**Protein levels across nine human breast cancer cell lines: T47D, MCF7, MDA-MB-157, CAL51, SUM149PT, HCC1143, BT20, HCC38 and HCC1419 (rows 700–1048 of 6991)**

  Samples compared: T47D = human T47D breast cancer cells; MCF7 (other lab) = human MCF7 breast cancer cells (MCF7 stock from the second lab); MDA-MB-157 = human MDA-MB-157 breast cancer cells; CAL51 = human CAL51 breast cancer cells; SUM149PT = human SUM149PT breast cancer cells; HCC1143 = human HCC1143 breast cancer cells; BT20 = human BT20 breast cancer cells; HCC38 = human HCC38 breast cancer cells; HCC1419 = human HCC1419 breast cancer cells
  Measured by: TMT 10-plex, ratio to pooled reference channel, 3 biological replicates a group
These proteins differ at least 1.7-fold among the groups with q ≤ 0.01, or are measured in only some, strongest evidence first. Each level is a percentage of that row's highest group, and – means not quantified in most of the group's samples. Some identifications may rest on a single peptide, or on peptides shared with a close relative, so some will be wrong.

Symbol	T47D	MCF7 (other lab)	MDA-MB-157	CAL51	SUM149PT	HCC1143	BT20	HCC38	HCC1419
FOXO1	18	22	20	100	40	27	41	16	19
QSOX1	22	32	28	21	24	23	40	35	100
H1-3	79	100	53	50	26	19	24	31	70
PEDS1	13	43	55	29	51	50	27	34	100
SEC16A	46	36	26	25	27	30	35	27	100
UBE2H	19	35	47	47	81	61	100	72	40
ACOT8	60	36	48	23	43	38	55	39	100
ISYNA1	45	23	41	100	19	38	39	21	26
KMO	28	19	19	20	100	41	35	66	81
ROR2	76	19	100	18	69	24	21	34	18
ABHD14B	100	23	39	20	34	31	24	28	54
F2RL1	20	19	100	45	62	46	43	42	9
CYP2J2	25	40	19	20	32	31	26	24	100
ZNF250	27	45	20	33	20	44	16	18	100
ACSS3	72	100	24	22	17	24	17	22	22
ELF1	22	100	17	30	40	33	39	31	22
ACOX1	84	49	92	37	44	52	70	24	100
SPINT1	100	28	26	20	68	35	46	38	48
INSR	24	37	42	43	45	48	35	24	100
CTSA	52	32	38	25	26	24	30	32	100
TNIP1	27	27	28	21	100	27	37	26	27
AP1M2	84	84	30	28	54	47	67	27	100
PLIN2	54	21	100	25	32	27	63	66	26
VWA5B2	26	17	13	15	14	92	14	25	100
CD70	11	10	100	11	17	14	12	17	10
DNAJB4	32	23	71	55	38	52	100	87	45
GLIPR1	12	11	44	13	62	69	18	100	12
CORO1A	19	33	38	19	100	45	24	26	40
MLPH	29	45	26	17	20	20	22	17	100
FOXP1	29	89	24	100	41	37	45	20	83
ST6GALNAC2	33	41	20	17	16	21	21	18	100
ELL2	16	16	28	17	31	36	27	100	24
PTK2	39	33	24	38	35	44	47	28	100
ZNF7	27	40	22	28	23	41	25	19	100
ALPL	11	11	15	80	13	100	13	16	16
KRT19	84	72	27	26	45	37	43	35	100
TBC1D30	64	55	23	21	20	24	26	22	100
NRP2	16	17	62	30	44	100	19	26	21
KCNN4	16	28	19	23	68	100	40	48	26
RAB34	35	18	71	100	59	59	31	76	30
PTPN6	42	94	25	40	82	55	95	58	100
PROM1	11	14	13	18	13	100	14	45	16
AGR3	52	40	16	17	13	16	17	17	100
TH	12	12	12	14	12	14	16	15	100
CRABP1	12	100	25	18	25	13	16	24	18
SLC27A3	13	100	43	24	32	49	17	36	33
EPS8L1	100	36	26	19	19	27	33	35	80
MICAL2	21	25	43	54	100	59	60	33	24
L1CAM	24	32	95	29	100	48	77	43	26
SLC16A7	14	89	32	27	30	23	20	100	18
FUT8	21	100	27	26	37	57	31	24	51
FAM117A	39	27	22	19	19	34	31	21	100
DDR2	16	15	100	19	21	19	17	42	18
CASZ1	43	49	26	19	48	31	41	25	100
CPPED1	44	42	50	25	24	48	97	51	100
PLOD2	37	42	100	23	90	66	42	88	26
ZMYM2	55	100	23	62	50	53	55	58	67
SYDE1	18	20	100	77	37	69	20	26	15
GLS	27	27	62	37	55	60	100	98	41
C9orf152	36	10	11	10	9	10	11	10	100
GPD1	100	20	24	15	16	21	17	20	20
AMIGO2	20	100	33	33	71	20	24	34	23
P2RY2	100	74	19	15	11	25	19	37	35
FAT1	23	28	56	100	71	75	55	58	34
CNRIP1	13	12	100	15	24	20	17	15	18
SAMD9	27	32	69	20	100	20	75	56	29
FREM2	22	100	17	37	23	47	32	25	37
SIPA1L3	29	28	42	31	24	34	48	24	100
CXXC5	45	100	40	40	26	25	30	20	41
PXDN	29	38	100	23	95	63	68	43	29
NAT1	28	21	14	11	13	12	17	12	100
DSC2	31	22	22	20	53	90	35	100	32
KIF16B	41	38	25	32	28	33	44	42	100
LAD1	39	61	21	29	59	35	100	65	29
WWC2	27	20	48	100	39	36	47	61	22
TCEAL4	34	100	51	34	25	24	28	40	36
AZGP1	29	17	19	20	15	100	21	28	81
GALNT3	49	60	22	22	92	62	100	78	87
CDC42EP1	35	19	100	24	86	65	50	43	32
OLFML3	40	19	96	20	26	23	100	31	24
GNA14	13	47	11	15	10	12	14	9	100
PPIC	67	100	78	50	59	34	49	54	21
MX1	25	21	42	18	21	24	26	100	21
TMCC3	17	26	25	21	23	48	22	48	100
NECTIN3	22	16	84	100	41	29	18	20	22
HID1	83	55	27	25	22	25	27	23	100
TMLHE	22	50	100	36	50	32	41	33	63
FAM83F	30	26	21	19	79	37	48	58	100
PTGS2	12	11	16	14	100	16	19	28	15
SLCO4A1	11	36	26	19	100	21	45	29	14
UAP1L1	46	31	45	20	24	23	22	21	100
FBXO2	27	16	33	15	100	20	22	32	22
MAPK8IP3	25	20	36	24	23	26	24	29	100
NXN	35	28	100	88	55	61	27	39	25
CLDN3	100	91	27	28	18	52	19	31	66
PPM1K	63	33	30	18	15	31	21	20	100
FMNL2	26	29	78	58	47	100	43	75	31
ITGA2	49	38	26	22	74	41	100	96	28
DNAJA4	53	48	29	21	53	35	26	75	100
PLD1	65	35	41	39	100	68	48	41	25
CDH2	20	20	95	38	100	71	31	66	27
RTKN	56	26	28	44	100	75	54	48	54
HELB	22	28	22	27	34	100	25	29	24
KHDRBS3	19	20	21	23	22	100	19	23	17
PKIB	45	100	18	22	17	65	21	16	63
INPP4B	53	100	24	41	22	25	21	24	61
SPTBN2	100	51	32	24	31	38	44	52	58
EI24	100	28	39	33	41	37	51	21	38
SGMS1	22	30	12	35	20	28	23	100	18
CNN2	61	25	91	100	53	73	79	61	42
CPNE8	44	17	53	100	47	65	91	37	24
STX11	20	25	41	31	49	100	32	58	22
CYB5R2	26	18	22	77	100	37	41	35	50
CKLF	19	13	51	19	93	72	26	100	16
CYP27A1	19	15	56	20	20	40	17	100	20
PPP4R4	100	19	63	18	22	60	21	20	17
TRAF3IP3	7	6	6	7	7	100	9	12	9
CHMP4C	24	19	13	16	22	35	25	30	100
CA12	100	49	22	25	15	18	16	15	23
KDF1	78	57	15	14	58	57	59	55	100
LRP1	24	27	100	68	33	54	30	35	27
MYO5B	45	57	23	31	100	53	38	29	52
BLVRB	64	53	31	26	28	42	57	35	100
GNA13	22	100	75	42	38	37	45	39	61
ASPH	32	25	48	47	34	67	68	100	30
MAP2K6	65	31	100	28	41	29	23	30	19
GLB1L2	59	47	17	100	21	24	11	26	17
SORT1	73	74	31	81	25	34	100	35	51
DHRS11	100	23	47	24	26	25	31	38	24
TCEAL8	44	10	36	87	43	67	52	100	20
SEPTIN3	23	26	100	18	38	38	30	29	21
PLEKHG4B	100	23	91	64	26	34	25	75	28
FAM210B	36	25	43	17	29	24	18	18	100
RBM47	46	52	24	71	34	40	60	39	100
AGPS	25	24	63	53	66	87	100	81	44
MYO6	52	89	30	26	46	86	51	50	100
ANXA2	43	28	71	34	42	90	100	61	30
LIPG	14	11	20	100	38	31	25	18	23
CANT1	100	47	50	26	34	39	36	39	73
RAP1GAP2	24	30	29	100	58	39	97	29	59
COASY	100	27	40	28	33	24	33	37	33
TWSG1	20	25	87	77	56	100	46	63	24
MBOAT1	28	28	17	21	18	20	26	19	100
COBLL1	41	46	32	100	26	42	33	45	57
TNFAIP3	20	17	25	22	100	29	37	35	29
GRB7	16	17	16	14	17	21	21	18	100
APOD	100	30	22	12	13	11	12	10	13
MYH10	25	27	54	100	32	29	45	29	29
FRMD6	23	44	78	41	100	92	84	97	50
ACAA2	26	47	67	100	91	47	59	65	26
DLX2	18	21	100	20	30	26	16	72	29
TMEM63C	16	16	53	14	16	16	18	23	100
ZNF652	19	28	14	21	14	25	23	17	100
ARHGAP10	17	31	28	20	22	24	100	30	55
TMOD1	22	22	21	23	23	100	50	24	27
CRACDL	47	49	26	52	24	38	47	21	100
ALDH7A1	89	59	77	70	59	54	26	100	40
ESR1	58	100	13	16	10	14	9	9	15
PDLIM3	29	20	33	23	100	42	35	24	72
RABEP1	69	33	42	29	22	26	40	24	100
JARID2	21	100	24	48	30	26	31	23	42
PDZK1	100	30	24	17	17	18	29	17	21
ARHGAP44	36	100	25	22	37	22	24	26	12
DOCK10	31	32	90	21	28	32	21	100	38
OSCP1	49	49	100	41	38	26	24	33	64
PTK7	53	29	100	48	53	71	64	47	27
COMT	40	33	35	23	28	59	47	55	100
ERICH5	11	15	14	13	29	100	16	70	13
TRIM47	40	22	100	21	63	73	33	52	27
GUCY1B1	20	21	100	27	29	43	28	28	94
MTHFD1L	31	51	41	100	44	64	34	45	27
ACKR3	7	100	29	16	12	7	14	7	39
DENND3	33	21	28	36	41	100	30	28	39
ARFGEF3	32	48	18	21	20	23	24	20	100
D2HGDH	30	100	18	40	19	37	25	60	38
RIDA	37	35	31	25	22	24	22	33	100
CA3	11	10	12	10	9	17	9	100	15
APBB1	25	19	89	17	36	100	20	55	19
OPLAH	43	26	22	35	27	52	27	26	100
MET	18	18	26	43	37	64	100	53	23
PLAA	66	61	100	63	42	47	63	24	50
TC2N	37	36	19	15	18	20	20	16	100
IRF6	77	30	28	22	43	100	57	78	61
DNAJC15	36	100	36	60	39	24	20	89	25
SFXN3	44	27	100	26	43	46	33	32	25
SYTL1	82	38	24	25	19	31	22	27	100
CDC123	68	30	64	79	100	46	40	66	28
PPP6R2	44	53	24	48	51	100	55	80	90
TMEM65	25	29	44	22	38	34	28	31	100
RRM2B	34	39	30	27	20	30	22	27	100
TCAF2	45	32	21	18	20	28	38	22	100
KIT	15	23	100	18	24	26	17	19	20
PNMA1	47	73	100	34	24	51	27	31	22
LRRC58	94	90	100	37	37	19	21	19	21
TMBIM6	100	62	40	30	27	25	32	57	43
ROBO1	69	60	77	60	100	44	27	21	41
SUSD5	17	14	93	18	25	37	31	100	17
TBCB	28	42	100	47	36	51	53	47	27
ARMT1	50	100	24	43	22	26	24	22	51
MVP	24	28	41	27	50	100	50	63	34
PYGL	35	31	74	54	100	81	30	78	27
FERMT1	42	19	24	25	100	44	68	85	27
NUDT14	22	48	59	23	25	100	23	35	26
RPS6KA5	39	40	27	25	26	72	31	50	100
IDH2	100	71	39	27	29	47	42	37	73
CELF2	19	15	19	58	92	100	27	27	25
CGNL1	18	24	27	81	19	27	22	19	100
PLA2G12A	52	59	35	26	29	28	33	65	100
MAP7D2	16	16	100	19	52	21	20	29	20
IFIT1	18	19	67	18	24	25	27	100	21
MID1	41	24	98	65	42	32	100	42	32
PRTFDC1	20	22	19	46	19	100	20	95	21
PIK3CD	14	15	100	14	30	23	20	20	14
IRF9	21	100	39	20	31	80	40	59	23
TMEM231	26	38	22	100	34	59	21	51	27
PHGDH	49	26	43	35	43	41	100	56	45
S100A10	53	29	73	33	48	100	93	59	30
CD99	36	41	100	73	38	26	29	24	28
LRBA	49	34	28	31	30	32	75	39	100
ERBB3	90	93	28	33	30	37	35	35	100
ZNF385A	100	26	29	25	32	33	22	29	82
QSER1	32	27	34	36	100	30	55	31	24
GOLGA7B	27	21	24	13	100	24	27	16	26
CBX5	68	100	38	87	41	51	28	36	55
HSPB1	72	100	49	29	26	32	48	28	69
LIMCH1	21	21	33	55	35	54	100	78	29
STING1	19	27	100	50	29	30	35	30	31
TMEM184A	37	31	20	15	16	18	34	22	100
AKR7A3	11	14	13	14	14	14	16	16	100
EHF	59	13	19	20	100	48	26	19	33
RAB38	67	20	38	62	100	24	26	33	20
CSRP1	43	44	34	27	57	29	100	44	47
ACTMAP	17	19	18	16	21	27	26	25	100
MYO5C	66	100	27	48	38	62	32	30	89
IKBKE	30	24	24	40	100	52	42	25	22
HSD17B11	16	21	73	100	39	26	68	46	26
REPS2	55	40	29	20	48	42	43	29	100
MUC1	100	33	25	16	22	26	26	18	37
TSTD1	100	25	22	17	22	20	22	24	32
NUCB2	46	40	47	36	22	31	27	52	100
IRS1	18	100	37	26	22	48	20	27	24
IVD	100	66	26	37	46	50	33	38	31
CAVIN3	20	20	95	21	60	100	41	49	21
MPI	100	60	46	46	35	39	25	46	54
PUS3	100	25	41	37	37	34	36	27	19
BLNK	100	16	21	15	16	15	14	14	27
PLCB2	15	12	13	100	13	22	12	14	14
PLSCR1	16	18	19	23	100	53	29	37	20
FAM114A2	100	34	66	33	28	32	29	34	38
RAB6B	70	28	59	24	27	100	30	50	20
TRIM71	10	10	11	100	10	22	10	11	13
CES1	11	10	15	11	14	20	100	13	18
FKBP5	100	65	37	40	26	54	35	50	46
FGFR3	47	68	29	100	18	36	26	23	79
EDIL3	15	20	100	17	24	36	18	24	20
ARID1A	27	91	76	33	100	62	83	56	49
MXRA5	23	17	85	100	28	26	26	20	23
LANCL2	26	27	39	27	29	30	100	33	39
DDX43	11	100	11	20	10	14	16	12	13
HMGN1	51	100	53	54	37	51	48	27	40
ZYX	28	35	69	68	44	79	100	42	53
THBS1	26	33	48	45	95	88	100	53	30
COL6A3	16	16	41	18	17	22	17	100	19
SLC5A1	8	11	8	9	19	100	10	16	12
CA13	52	19	31	14	47	100	23	39	24
HACL1	26	39	28	42	43	62	100	42	69
LTBP2	12	17	100	17	16	22	12	38	15
ARFGEF2	41	34	28	28	35	31	39	32	100
ACBD7	100	70	37	27	21	41	36	48	39
ARMCX3	35	59	46	36	24	54	42	58	100
CDH5	15	18	14	15	42	16	100	16	27
ARID3B	21	27	19	100	37	34	29	23	23
PPP1R16A	36	33	24	21	21	56	28	21	100
ARHGAP23	24	17	37	100	23	35	25	34	19
PTPRM	19	21	42	43	100	25	55	24	26
TRAF1	19	18	22	17	100	32	43	67	31
ECH1	52	51	90	35	29	36	34	42	100
HACD1	16	23	100	26	36	45	64	35	24
OSMR	28	19	65	32	100	33	85	44	26
RAI14	36	27	90	79	62	74	100	77	96
GSTM2	100	14	25	29	15	15	16	52	14
GPX1	21	29	61	43	81	100	70	56	54
LRRC14	26	22	39	36	27	54	24	17	100
GRAMD2B	34	22	32	21	46	50	100	56	42
P3H2	26	24	71	44	51	91	83	100	31
PLIN4	9	10	14	22	10	14	100	17	16
MANBA	100	45	41	42	28	32	37	34	95
CPVL	56	22	25	25	72	24	27	100	27
EFHD2	26	35	49	44	100	43	52	42	28
PROSER2	42	37	23	42	74	58	100	58	46
PALM	21	37	100	34	21	26	18	18	29
SAMD4A	56	26	57	39	44	56	67	100	28
ATL1	22	23	91	29	100	72	32	94	27
GCSH	41	64	28	47	80	77	100	68	43
PLPP3	15	31	10	20	31	15	100	29	26
ETNK2	100	27	87	38	28	47	23	49	49
CNN3	86	22	100	92	79	74	86	85	75
PBLD	100	39	38	29	23	25	33	40	41
GSR	38	59	33	72	24	33	35	39	100
CERS6	40	47	45	21	29	24	17	39	100
LRIG1	100	29	30	29	32	36	25	27	78
STMND1	19	11	11	9	9	10	13	9	100
PEG10	21	18	77	100	25	26	17	20	42
CYP4F11	17	45	18	27	26	25	100	50	21
ITGB1	30	31	43	37	55	96	73	100	29
SPA17	100	33	27	38	30	32	29	32	21
NGFR	13	25	20	11	12	100	13	93	20
ISOC2	36	47	100	27	31	26	28	23	43
PCBP3	12	31	100	13	37	22	28	17	19
GPNMB	20	16	100	19	21	32	30	32	36
NEURL1	16	16	17	100	17	39	19	20	21
HMGN5	62	30	39	60	27	48	20	64	100
DPP7	43	41	30	24	22	31	36	31	100
TGIF1	23	42	31	42	100	68	62	39	31
PNMA8A	16	17	14	100	17	30	19	44	16
ST14	100	42	24	16	54	49	63	45	28
VASP	41	41	29	37	53	100	96	70	64
TUBB6	33	28	100	41	68	65	39	85	27
TNFRSF21	20	19	34	50	100	63	37	29	30
SKP2	30	20	36	89	33	31	100	41	28
ECHDC3	23	19	100	25	38	22	20	30	18
NFIB	100	39	47	23	57	57	45	45	33
EIF3CL	12	15	100	17	20	21	15	15	16
ARL3	100	72	49	59	27	32	26	27	43
PIP4P2	15	26	45	29	25	37	27	40	100
ADCY9	52	69	100	39	35	37	29	45	34
SEMA3F	100	60	43	49	19	20	24	32	59
GNG11	100	16	35	80	17	22	16	17	19
MPP7	100	43	26	19	21	28	27	27	36
F13A1	29	28	57	23	23	34	100	59	36
CCDC149	44	40	42	31	24	23	22	22	100
NAPEPLD	30	100	36	62	41	33	24	26	51
UMAD1	100	91	38	45	19	31	43	28	33
TCEAL9	8	10	13	100	10	20	12	24	10
HSD17B12	47	29	43	34	100	34	59	42	63
GPAT3	18	30	24	40	53	91	58	100	26
FSTL3	17	21	100	22	47	25	34	22	15
GCAT	57	34	67	59	29	49	42	25	100
TOX2	17	24	100	24	32	29	45	70	20
NMT2	46	37	100	30	45	44	32	68	25
FLNA	30	59	58	52	86	80	100	72	35
ANP32A	70	100	28	74	58	68	88	61	62
STS	26	18	23	30	35	28	100	24	30
HMMR	42	34	56	51	100	59	46	52	28
PRSS8	49	51	21	21	30	33	36	34	100
LYNX1	31	13	100	13	24	65	35	24	15
PCK2	48	95	31	37	33	56	33	28	100
GPRIN1	43	46	100	30	55	69	55	58	29
MARVELD3	40	41	19	21	66	38	100	43	80